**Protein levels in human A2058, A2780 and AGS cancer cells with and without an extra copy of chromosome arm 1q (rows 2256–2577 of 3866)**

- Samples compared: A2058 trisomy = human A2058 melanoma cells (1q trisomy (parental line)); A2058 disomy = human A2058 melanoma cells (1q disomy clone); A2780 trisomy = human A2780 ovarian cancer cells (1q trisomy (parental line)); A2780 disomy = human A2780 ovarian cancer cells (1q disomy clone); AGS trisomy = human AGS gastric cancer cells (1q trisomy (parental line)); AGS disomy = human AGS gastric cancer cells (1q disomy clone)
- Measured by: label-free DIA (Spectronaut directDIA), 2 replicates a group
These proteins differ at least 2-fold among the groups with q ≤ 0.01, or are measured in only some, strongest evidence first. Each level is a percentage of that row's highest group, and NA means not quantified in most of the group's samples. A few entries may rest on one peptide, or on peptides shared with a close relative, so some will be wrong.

Symbol	Protein name	A2058 trisomy	A2058 disomy	A2780 trisomy	A2780 disomy	AGS trisomy	AGS disomy
GTF3C2	General transcription factor 3C polypeptide 2	50	46	100	92	55	46
MASTL	Serine/threonine-protein kinase greatwall	50	43	100	66	41	44
CORO1C	Coronin-1C	76	85	43	49	80	100
FZD6	Frizzled-6	58	100	NA	NA	27	28
LACTB2	Endoribonuclease LACTB2	100	88	51	65	28	61
CLIP1	CAP-Gly domain-containing linker protein 1	63	55	38	52	72	100
CHPF2	Chondroitin sulfate glucuronyltransferase	56	100	32	29	40	40
GPX8	Probable glutathione peroxidase 8	56	100	65	34	22	23
SMCHD1	Structural maintenance of chromosomes flexible hinge domain-containing protein 1	49	43	100	96	89	57
ITPR2	Inositol 1,4,5-trisphosphate-gated calcium channel ITPR2	100	67	27	49	26	17
RAB43	Ras-related protein Rab-43	91	97	42	52	100	97
DOCK10	Dedicator of cytokinesis protein 10	76	100	28	36	27	29
IBTK	Inhibitor of Bruton tyrosine kinase	100	54	51	49	24	23
RALGPS2	Ras-specific guanine nucleotide-releasing factor RalGPS2	71	33	100	87	62	50
DTWD1	tRNA-uridine aminocarboxypropyltransferase 1	42	75	100	81	28	31
YBEY	Endoribonuclease YbeY	44	62	77	100	31	32
SPTBN2	Spectrin beta chain, non-erythrocytic 2	76	76	43	51	92	100
EXD2	Exonuclease 3'-5' domain-containing protein 2	39	43	36	38	100	93
BTN2A1	Butyrophilin subfamily 2 member A1	65	100	37	35	30	37
PRKAG1	5'-AMP-activated protein kinase subunit gamma-1	96	100	46	50	50	47
RABL6	Rab-like protein 6	53	45	98	100	64	59
STK38	Serine/threonine-protein kinase 38	67	70	43	51	100	98
FYCO1	FYVE and coiled-coil domain-containing protein 1	56	58	50	100	42	33
MX1	Interferon-induced GTP-binding protein Mx1	46	100	21	21	46	39
COBLL1	Cordon-bleu protein-like 1	100	68	35	18	56	53
NT5C3B	7-methylguanosine phosphate-specific 5'-nucleotidase	100	76	57	56	30	40
KLHL13	Kelch-like protein 13	100	58	79	97	35	41
TTC38	Tetratricopeptide repeat protein 38	44	37	70	69	100	81
TWNK	Twinkle mtDNA helicase	100	93	53	51	38	35
MYL6B	Myosin light chain 6B	87	100	39	43	54	68
DNPEP	Aspartyl aminopeptidase	47	69	44	44	100	88
NGFR	Tumor necrosis factor receptor superfamily member 16	77	100	NA	25	NA	NA
ROCK1	Rho-associated protein kinase 1	43	56	66	78	95	100
TCEAL4	Transcription elongation factor A protein-like 4	48	32	100	92	53	46
SOX9	Transcription factor SOX-9	100	38	23	34	58	65
PXDC1	PX domain-containing protein 1	33	33	NA	NA	100	61
CTNNA2	Catenin alpha-2	62	73	37	40	83	100
DNASE2	Deoxyribonuclease-2-alpha	47	42	57	81	88	100
KATNA1	Katanin p60 ATPase-containing subunit A1	45	39	100	90	45	38
KCTD1	BTB/POZ domain-containing protein KCTD1	89	100	48	35	52	47
ASCC3	Activating signal cointegrator 1 complex subunit 3	45	50	44	49	86	100
TCTN3	Tectonic-3	36	34	100	89	27	40
ARF4	ADP-ribosylation factor 4	67	100	43	52	69	86
CENPF	Centromere protein F	100	82	66	41	73	49
JMJD6	Bifunctional arginine demethylase and lysyl-hydroxylase JMJD6	90	78	93	100	39	41
CAPN7	Calpain-7	59	40	100	93	88	78
YPEL5	Protein yippee-like 5	84	100	19	26	87	76
SMAD2	Mothers against decapentaplegic homolog 2	61	100	50	50	37	40
STIM1	Stromal interaction molecule 1	61	74	29	32	64	100
ATG10	Ubiquitin-like-conjugating enzyme ATG10	NA	NA	68	100	NA	19
GABARAPL1	Gamma-aminobutyric acid receptor-associated protein-like 1	33	34	24	36	66	100
HDHD2	Haloacid dehalogenase-like hydrolase domain-containing protein 2	100	94	62	71	36	35
TGOLN2	Trans-Golgi network integral membrane protein 2	52	100	39	29	79	75
OVCA2	Esterase OVCA2	93	100	43	41	51	50
IMPACT	Protein IMPACT	42	36	83	100	72	61
EIF2B1	Translation initiation factor eIF2B subunit alpha	95	100	73	75	43	52
ATP2C1	Calcium-transporting ATPase type 2C member 1	62	100	42	42	88	75
TEPSIN	AP-4 complex accessory subunit Tepsin	29	27	60	100	32	36
MET	Hepatocyte growth factor receptor	43	100	19	NA	42	42
PPP1R12C	Protein phosphatase 1 regulatory subunit 12C	42	43	45	65	100	90
CHAF1A	Chromatin assembly factor 1 subunit A	62	59	100	84	41	42
MCM5	DNA replication licensing factor MCM5	65	54	100	96	47	46
RIOK1	Serine/threonine-protein kinase RIO1	100	74	75	64	43	39
ZC3HAV1	Zinc finger CCCH-type antiviral protein 1	63	89	44	52	62	100
TAPT1	Transmembrane anterior posterior transformation protein 1 homolog	67	100	35	29	44	35
TK1	Thymidine kinase, cytosolic	39	50	58	60	90	100
FDPS	Farnesyl pyrophosphate synthase	79	45	100	59	54	46
ECD	Protein ecdysoneless homolog	96	100	67	72	38	46
MRPL33	Large ribosomal subunit protein bL33m	37	41	51	49	51	100
COA7	Cytochrome c oxidase assembly factor 7	61	65	90	100	46	43
RIPK1	Receptor-interacting serine/threonine-protein kinase 1	77	73	41	48	93	100
PRICKLE3	Prickle planar cell polarity protein 3	23	26	83	100	40	36
ACAP2	Arf-GAP with coiled-coil, ANK repeat and PH domain-containing protein 2	92	100	91	94	44	41
GALNT6	Polypeptide N-acetylgalactosaminyltransferase 6	20	47	78	NA	83	100
NDUFA6	NADH dehydrogenase [ubiquinone] 1 alpha subcomplex subunit 6	44	36	100	97	46	39
SLC25A24	Mitochondrial adenyl nucleotide antiporter SLC25A24	37	63	43	53	100	81
ATF7	Cyclic AMP-dependent transcription factor ATF-7	45	24	81	100	48	33
CACYBP	Calcyclin-binding protein	100	69	99	70	56	42
CDH13	Cadherin-13	20	100	NA	NA	NA	17
C16orf87	UPF0547 protein C16orf87	22	19	88	100	32	29
SULT1A3/SULT1A4	Sulfotransferase 1A3	22	32	83	20	62	100
M6PR	Cation-dependent mannose-6-phosphate receptor	86	100	46	57	37	52
STRN3	Striatin-3	49	47	81	93	100	100
IFT80	Intraflagellar transport protein 80 homolog	32	19	96	100	41	20
ZFHX3	Zinc finger homeobox protein 3	36	34	100	52	32	37
RECQL	ATP-dependent DNA helicase Q1	89	100	46	64	39	57
MACF1	Microtubule-actin cross-linking factor 1, isoforms 1/2/3/4/5	78	80	45	51	66	100
SMDT1	Essential MCU regulator, mitochondrial	51	79	36	36	100	96
CLN5	Bis(monoacylglycero)phosphate synthase CLN5	80	46	39	53	65	100
RPS4Y1	Small ribosomal subunit protein eS4, Y isoform 1	100	22	NA	NA	NA	NA
PRC1	Protein regulator of cytokinesis 1	81	100	52	38	71	67
STK38L	Serine/threonine-protein kinase 38-like	35	27	28	28	100	63
SPAG5	Sperm-associated antigen 5	78	39	98	100	72	66
SAV1	Protein salvador homolog 1	29	30	38	38	70	100
NAGA	Alpha-N-acetylgalactosaminidase	49	39	87	100	42	44
SLC5A6	Sodium-dependent multivitamin transporter	54	34	100	89	30	31
BNIP2	BCL2/adenovirus E1B 19 kDa protein-interacting protein 2	93	100	49	54	39	51
ATP6V1E1	V-type proton ATPase subunit E 1	100	78	51	61	42	44
CAB39	Calcium-binding protein 39	43	45	42	48	76	100
TPM4	Tropomyosin alpha-4 chain	51	69	43	38	100	100
ORC4	Origin recognition complex subunit 4	44	45	100	93	69	73
CHMP4A	Charged multivesicular body protein 4a	40	45	55	57	100	88
MYC	Myc proto-oncogene protein	62	70	34	32	89	100
TNFRSF10D	Tumor necrosis factor receptor superfamily member 10D	NA	NA	74	100	25	37
EMC9	ER membrane protein complex subunit 9	52	64	40	34	100	80
MARCKSL1	MARCKS-related protein	62	34	100	73	59	53
ACTR3	Actin-related protein 3	75	85	44	55	95	100
PTPN23	Tyrosine-protein phosphatase non-receptor type 23	95	100	63	40	98	95
ENDOD1	Endonuclease domain-containing 1 protein	97	80	41	28	56	100
LMNB1	Lamin-B1	45	39	100	75	46	39
EHD4	EH domain-containing protein 4	74	95	44	61	100	96
NSUN3	tRNA (cytosine(34)-C(5))-methyltransferase, mitochondrial	71	65	91	100	30	28
DNA2	DNA replication ATP-dependent helicase/nuclease DNA2	41	22	100	85	41	31
CEP350	Centrosome-associated protein 350	88	51	68	34	100	66
DCAF11	DDB1- and CUL4-associated factor 11	37	43	38	37	100	97
MTFP1	Mitochondrial fission process protein 1	61	83	100	90	40	50
GLCCI1	Glucocorticoid-induced transcript 1 protein	71	37	34	NA	100	87
ADD3	Gamma-adducin	60	45	47	55	100	88
ADSS2	Adenylosuccinate synthetase isozyme 2	92	58	60	42	100	62
MAN2B1	Lysosomal alpha-mannosidase	74	60	37	55	100	77
FYTTD1	UAP56-interacting factor	94	100	37	38	92	93
OCC1	Overexpressed in colon carcinoma 1 protein	28	100	21	NA	39	37
APEH	Acylamino-acid-releasing enzyme	52	45	55	65	100	89
CPOX	Oxygen-dependent coproporphyrinogen-III oxidase, mitochondrial	70	49	36	40	100	80
PYCR3	Pyrroline-5-carboxylate reductase 3	90	100	53	60	50	41
FHIP2B	FHF complex subunit HOOK-interacting protein 2B	37	29	52	48	100	85
NUDCD2	NudC domain-containing protein 2	56	55	83	100	46	46
NAA40	N-alpha-acetyltransferase 40	56	45	100	94	41	45
STK39	STE20/SPS1-related proline-alanine-rich protein kinase	45	50	100	98	97	58
WDR7	WD repeat-containing protein 7	55	59	78	100	42	44
HIBADH	3-hydroxyisobutyrate dehydrogenase, mitochondrial	100	90	43	40	46	54
ABHD11	sn-1-specific diacylglycerol lipase ABHD11	47	56	40	40	82	100
RPP40	Ribonuclease P protein subunit p40	58	69	33	51	90	100
BID	BH3-interacting domain death agonist	97	86	35	47	100	88
SYNM	Synemin	57	37	90	100	36	28
ERCC5	DNA excision repair protein ERCC-5	99	100	38	42	69	77
TRIP13	Pachytene checkpoint protein 2 homolog	93	96	98	100	42	57
UBE2V2	Ubiquitin-conjugating enzyme E2 variant 2	94	100	84	76	43	46
FAM120A	Constitutive coactivator of PPAR-gamma-like protein 1	83	100	46	48	72	61
GALNT1	Polypeptide N-acetylgalactosaminyltransferase 1	87	82	100	94	59	39
VPS45	Vacuolar protein sorting-associated protein 45	100	62	77	51	88	44
ATL1	Atlastin-1	100	58	35	39	NA	19
APAF1	Apoptotic protease-activating factor 1	54	38	59	77	89	100
TRAM1	Translocating chain-associated membrane protein 1	47	71	34	27	100	84
ANKRD26	Ankyrin repeat domain-containing protein 26	38	17	72	100	17	28
YIPF5	Protein YIPF5	56	100	38	39	35	47
NLRX1	NLR family member X1	76	84	38	50	100	87
CFAP36	Cilia- and flagella-associated protein 36	49	52	75	100	44	36
NUP153	Nuclear pore complex protein Nup153	99	100	48	47	81	85
CCDC117	Coiled-coil domain-containing protein 117	38	41	100	88	53	63
URGCP	Up-regulator of cell proliferation	80	79	38	40	91	100
BCKDK	Branched-chain alpha-ketoacid dehydrogenase kinase	74	62	74	100	32	46
NDUFAF2	NADH dehydrogenase [ubiquinone] 1 alpha subcomplex assembly factor 2	47	45	100	88	54	61
MDC1	Mediator of DNA damage checkpoint protein 1	76	100	70	39	24	39
STRN4	Striatin-4	52	46	65	70	100	90
ASPSCR1	Tether containing UBX domain for GLUT4	42	39	75	80	88	100
BUB1B	Mitotic checkpoint serine/threonine-protein kinase BUB1 beta	86	80	100	92	49	42
PCMT1	Protein-L-isoaspartate(D-aspartate) O-methyltransferase	74	60	38	40	75	100
SFXN4	Sideroflexin-4	75	62	100	80	39	35
RRM1	Ribonucleoside-diphosphate reductase large subunit	72	42	100	92	65	58
APBB2	Amyloid beta precursor protein binding family B member 2	35	69	35	55	100	54
AS3MT	Arsenite methyltransferase	22	22	44	39	100	93
AP5B1	AP-5 complex subunit beta-1	47	35	78	100	58	51
NDOR1	NADPH-dependent diflavin oxidoreductase 1	100	98	37	44	62	57
SNX4	Sorting nexin-4	67	41	100	95	66	57
CHAC2	Glutathione-specific gamma-glutamylcyclotransferase 2	65	59	88	100	44	40
IGFL2	Insulin growth factor-like family member 2	NA	NA	87	100	22	81
TMEM127	Transmembrane protein 127	45	100	NA	NA	18	30
NAPG	Gamma-soluble NSF attachment protein	68	79	46	54	82	100
ZNF768	Zinc finger protein 768	82	81	100	77	54	35
CEP55	Centrosomal protein of 55 kDa	27	35	29	44	100	57
PKD2	Polycystin-2	60	92	100	80	27	33
ACTB	Actin, cytoplasmic 1	55	64	36	40	92	100
SSR1	Translocon-associated protein subunit alpha	60	100	34	23	56	65
CHMP3	Charged multivesicular body protein 3	43	52	40	63	100	89
TOR1B	Torsin-1B	69	100	41	48	56	65
PCK2	Phosphoenolpyruvate carboxykinase [GTP], mitochondrial	50	47	94	100	66	53
CANT1	Soluble calcium-activated nucleotidase 1	57	82	56	42	100	97
BTBD2	BTB/POZ domain-containing protein 2	40	59	88	100	62	51
MANF	Mesencephalic astrocyte-derived neurotrophic factor	61	56	46	49	100	76
OLA1	Obg-like ATPase 1	59	51	45	53	100	97
TNFAIP3	Tumor necrosis factor alpha-induced protein 3	74	100	38	33	34	31
CNNM2	Metal transporter CNNM2	34	43	100	79	76	32
IQSEC2	IQ motif and SEC7 domain-containing protein 2	29	42	50	100	26	21
PPP2R5C	Serine/threonine-protein phosphatase 2A 56 kDa regulatory subunit gamma isoform	61	58	39	40	92	100
HLA-E	HLA class I histocompatibility antigen, alpha chain E	42	61	21	25	100	94
EEF2K	Eukaryotic elongation factor 2 kinase	100	61	96	82	48	37
PPM1G	Protein phosphatase 1G	73	62	95	100	44	47
NCOA2	Nuclear receptor coactivator 2	93	70	100	86	49	31
PASD1	Circadian clock protein PASD1	34	35	NA	NA	78	100
TXNL1	Thioredoxin-like protein 1	69	76	100	93	46	59
PLBD2	Putative phospholipase B-like 2	46	48	57	80	100	100
RNF115	E3 ubiquitin-protein ligase RNF115	30	32	84	100	93	89
FARSB	Phenylalanine--tRNA ligase beta subunit	89	100	87	90	51	47
PSMG3	Proteasome assembly chaperone 3	100	100	72	82	42	43
COPS7B	COP9 signalosome complex subunit 7b	51	50	89	100	40	39
GATD3	Glutamine amidotransferase-like class 1 domain-containing protein 3, mitochondrial	68	61	82	100	45	45
HIC2	Hypermethylated in cancer 2 protein	NA	NA	100	66	19	23
SLC16A1	Monocarboxylate transporter 1	40	33	60	46	91	100
ACAT2	Acetyl-CoA acetyltransferase, cytosolic	79	43	78	87	70	100
UBE3C	Ubiquitin-protein ligase E3C	90	100	46	48	64	69
TRAF3IP1	TRAF3-interacting protein 1	23	26	78	100	31	28
GPX1	Glutathione peroxidase 1	49	72	31	38	100	90
ECI2	Enoyl-CoA delta isomerase 2	53	58	86	100	43	50
NEGR1	Neuronal growth regulator 1	68	100	NA	20	NA	NA
NCAM2	Neural cell adhesion molecule 2	17	90	100	28	26	NA
SLC39A6	Zinc transporter ZIP6	78	100	87	71	29	35
AFAP1	Actin filament-associated protein 1	64	100	24	23	49	56
CENPP	Centromere protein P	37	100	53	40	NA	NA
RPS6KA1	Ribosomal protein S6 kinase alpha-1	35	44	39	47	95	100
SLC25A22	Mitochondrial glutamate carrier 1	81	88	90	100	51	37
NSMCE1	Non-structural maintenance of chromosomes element 1 homolog	36	33	100	93	59	49
MRPL12	Large ribosomal subunit protein bL12m	44	44	95	100	59	59
METTL13	eEF1A lysine and N-terminal methyltransferase	100	79	89	70	70	46
RPA3	Replication protein A 14 kDa subunit	65	56	100	96	47	56
IGF2BP2	Insulin-like growth factor 2 mRNA-binding protein 2	100	89	91	99	43	56
UBE4B	Ubiquitin conjugation factor E4 B	75	57	94	100	48	45
CEP44	Centrosomal protein of 44 kDa	53	66	73	100	23	33
ZNF608	Zinc finger protein 608	31	NA	100	41	18	21
PNPLA8	Calcium-independent phospholipase A2-gamma	44	100	39	22	37	37
NRBP2	Nuclear receptor-binding protein 2	100	66	26	23	30	33
SIRT1	NAD-dependent protein deacetylase sirtuin-1	53	38	100	87	64	60
VANGL1	Vang-like protein 1	50	88	34	41	100	89
ARHGAP10	Rho GTPase-activating protein 10	32	50	94	100	67	76
IFRD1	Interferon-related developmental regulator 1	100	73	29	32	44	53
SMARCE1	SWI/SNF-related matrix-associated actin-dependent regulator of chromatin subfamily E member 1	89	86	46	43	100	91
PIK3CB	Phosphatidylinositol 4,5-bisphosphate 3-kinase catalytic subunit beta isoform	89	47	39	40	100	83
MTIF2	Translation initiation factor IF-2, mitochondrial	49	66	88	100	41	42
NDUFV2	NADH dehydrogenase [ubiquinone] flavoprotein 2, mitochondrial	51	47	93	100	54	56
UTP25	U3 small nucleolar RNA-associated protein 25 homolog	100	93	94	69	75	42
TMED7	Transmembrane emp24 domain-containing protein 7	66	100	38	54	68	72
NCK2	Cytoplasmic protein NCK2	100	41	59	62	94	99
CPEB2	Cytoplasmic polyadenylation element-binding protein 2	100	68	39	32	32	37
CCDC9	Coiled-coil domain-containing protein 9	48	49	65	60	100	100
PIGBOS1	Protein PIGBOS1	99	100	65	59	40	47
HLA-C	HLA class I histocompatibility antigen, C alpha chain	41	100	33	32	29	46
NPM1	Nucleophosmin	47	40	61	100	40	47
USP14	Ubiquitin carboxyl-terminal hydrolase 14	47	45	49	51	92	100
STK24	Serine/threonine-protein kinase 24	68	67	46	51	84	100
CPNE3	Copine-3	100	84	41	51	86	82
VILL	Villin-like protein	NA	24	NA	NA	100	35
MTUS1	Microtubule-associated tumor suppressor 1	100	41	NA	NA	NA	22
NEK7	Serine/threonine-protein kinase Nek7	97	85	71	46	100	86
ZNF280C	Zinc finger protein 280C	31	45	100	72	25	30
ASF1B	Histone chaperone ASF1B	59	53	96	100	41	41
PRKAB1	5'-AMP-activated protein kinase subunit beta-1	81	100	42	59	39	40
SMYD2	N-lysine methyltransferase SMYD2	67	65	30	24	100	40
CCS	Copper chaperone for superoxide dismutase	56	52	45	52	100	94
MCL1	Induced myeloid leukemia cell differentiation protein Mcl-1	44	55	51	48	100	76
ATPAF1	ATP synthase mitochondrial F1 complex assembly factor 1	94	72	88	100	42	43
LRWD1	Leucine-rich repeat and WD repeat-containing protein 1	48	43	98	100	47	50
TMEM38B	Trimeric intracellular cation channel type B	92	100	64	31	48	52
KLF16	Krueppel-like factor 16	33	41	100	55	55	61
PEBP1	Phosphatidylethanolamine-binding protein 1	72	46	71	74	100	98
PTGIS	Prostacyclin synthase	100	24	NA	55	NA	NA
SPATS2L	SPATS2-like protein	64	81	66	31	90	100
RRP36	Ribosomal RNA processing protein 36 homolog	47	42	98	100	50	48
CUL4A	Cullin-4A	52	43	69	71	100	100
MAPRE1	Microtubule-associated protein RP/EB family member 1	40	39	48	58	86	100
SPTLC3	Serine palmitoyltransferase 3	58	100	36	44	36	42
TNRC6B	Trinucleotide repeat-containing gene 6B protein	75	70	87	100	41	33
NQO1	NAD(P)H dehydrogenase [quinone] 1	90	100	40	51	88	67
FAM136A	Protein FAM136A	100	69	85	100	42	43
CALM1/CALM2/CALM3	Calmodulin-1	45	52	53	55	91	100
MAPK12	Mitogen-activated protein kinase 12	27	28	24	39	100	90
TOR3A	Torsin-3A	67	57	100	69	44	34
GRAMD2B	GRAM domain-containing protein 2B	30	39	NA	NA	72	100
GCN1	Stalled ribosome sensor GCN1	91	100	48	53	78	85
GTPBP6	Putative GTP-binding protein 6	67	38	100	67	98	73
B4GALT4	Beta-1,4-galactosyltransferase 4	42	38	21	28	70	100
ECE1	Endothelin-converting enzyme 1	44	100	35	40	94	72
GCSH	Glycine cleavage system H protein, mitochondrial	68	36	100	99	59	70
APIP	Methylthioribulose-1-phosphate dehydratase	100	84	61	63	35	38
RABEP1	Rab GTPase-binding effector protein 1	100	81	61	65	45	44
ZNF8	Zinc finger protein 8	35	56	40	40	98	100
BRPF3	Bromodomain and PHD finger-containing protein 3	75	78	100	81	26	37
MAGEF1	Melanoma-associated antigen F1	29	25	83	100	42	35
GTF3C5	General transcription factor 3C polypeptide 5	52	47	100	90	78	77
DNAJA3	DnaJ homolog subfamily A member 3, mitochondrial	85	90	100	93	41	52
VRK1	Serine/threonine-protein kinase VRK1	42	53	100	79	85	77
PKP4	Plakophilin-4	43	44	100	94	82	73
COX11	Cytochrome c oxidase assembly protein COX11, mitochondrial	65	50	81	100	42	33
ARHGDIA	Rho GDP-dissociation inhibitor 1	45	41	79	75	93	100
TRMT1L	tRNA (guanine(27)-N(2))-dimethyltransferase	55	42	100	72	74	56
GNA13	Guanine nucleotide-binding protein subunit alpha-13	100	98	56	48	50	62
ELP3	Elongator complex protein 3	97	100	93	95	52	47
ZNF593	Zinc finger protein 593	53	44	73	100	47	47
PTK2B	Protein-tyrosine kinase 2-beta	NA	28	NA	NA	100	84
ZNF24	Zinc finger protein 24	85	85	100	89	34	32
PLXNA1	Plexin-A1	65	100	52	40	43	62
FAR2	Fatty acyl-CoA reductase 2	36	27	50	100	NA	NA
RACGAP1	Rac GTPase-activating protein 1	58	100	47	31	57	68
ERO1A	ERO1-like protein alpha	46	55	49	47	92	100
PKN2	Serine/threonine-protein kinase N2	47	52	92	100	61	61
DUSP12	Dual specificity protein phosphatase 12	100	72	96	65	65	43
NUCB1	Nucleobindin-1	85	95	44	52	100	92
SIGMAR1	Sigma non-opioid intracellular receptor 1	82	64	100	60	29	38
COL4A2	Collagen alpha-2(IV) chain	29	20	42	35	100	84
PLXNB2	Plexin-B2	39	57	42	48	88	100
FAM3A	Protein FAM3A	40	46	43	63	100	95
TRADD	Tumor necrosis factor receptor type 1-associated DEATH domain protein	66	78	39	57	100	94
GGPS1	Geranylgeranyl pyrophosphate synthase	64	39	70	43	100	59
NKIRAS1	NF-kappa-B inhibitor-interacting Ras-like protein 1	88	100	31	39	59	79
STRA6	Receptor for retinol uptake STRA6	41	23	100	50	37	37
CDK11A	Cyclin-dependent kinase 11A	25	NA	93	100	NA	NA
BAG2	BAG family molecular chaperone regulator 2	84	100	73	76	43	51
SARAF	Store-operated calcium entry-associated regulatory factor	53	73	29	28	65	100
NAXE	NAD(P)H-hydrate epimerase	87	46	70	49	100	65
HIBCH	3-hydroxyisobutyryl-CoA hydrolase, mitochondrial	52	48	85	100	37	46
MORC2	ATPase MORC2	51	45	80	52	100	87
FBXL19	F-box/LRR-repeat protein 19	43	52	100	96	58	58
LSM14A	Protein LSM14 homolog A	49	38	73	76	95	100
YIPF2	Protein YIPF2	83	100	39	44	83	89
C4A	Complement C4-A	35	100	30	27	75	78
TRIM24	Transcription intermediary factor 1-alpha	49	44	58	47	100	81
ARPC1B	Actin-related protein 2/3 complex subunit 1B	90	100	47	54	86	84
SHCBP1	SHC SH2 domain-binding protein 1	87	100	66	61	43	41
KDM4B	Lysine-specific demethylase 4B	28	28	43	43	100	69
CDC42EP2	Cdc42 effector protein 2	40	79	49	53	93	100
ATP1B3	Sodium/potassium-transporting ATPase subunit beta-3	100	62	60	50	36	84
RTF1	RNA polymerase-associated protein RTF1 homolog	62	46	100	85	77	68
ACTR1B	Beta-centractin	77	88	46	54	91	100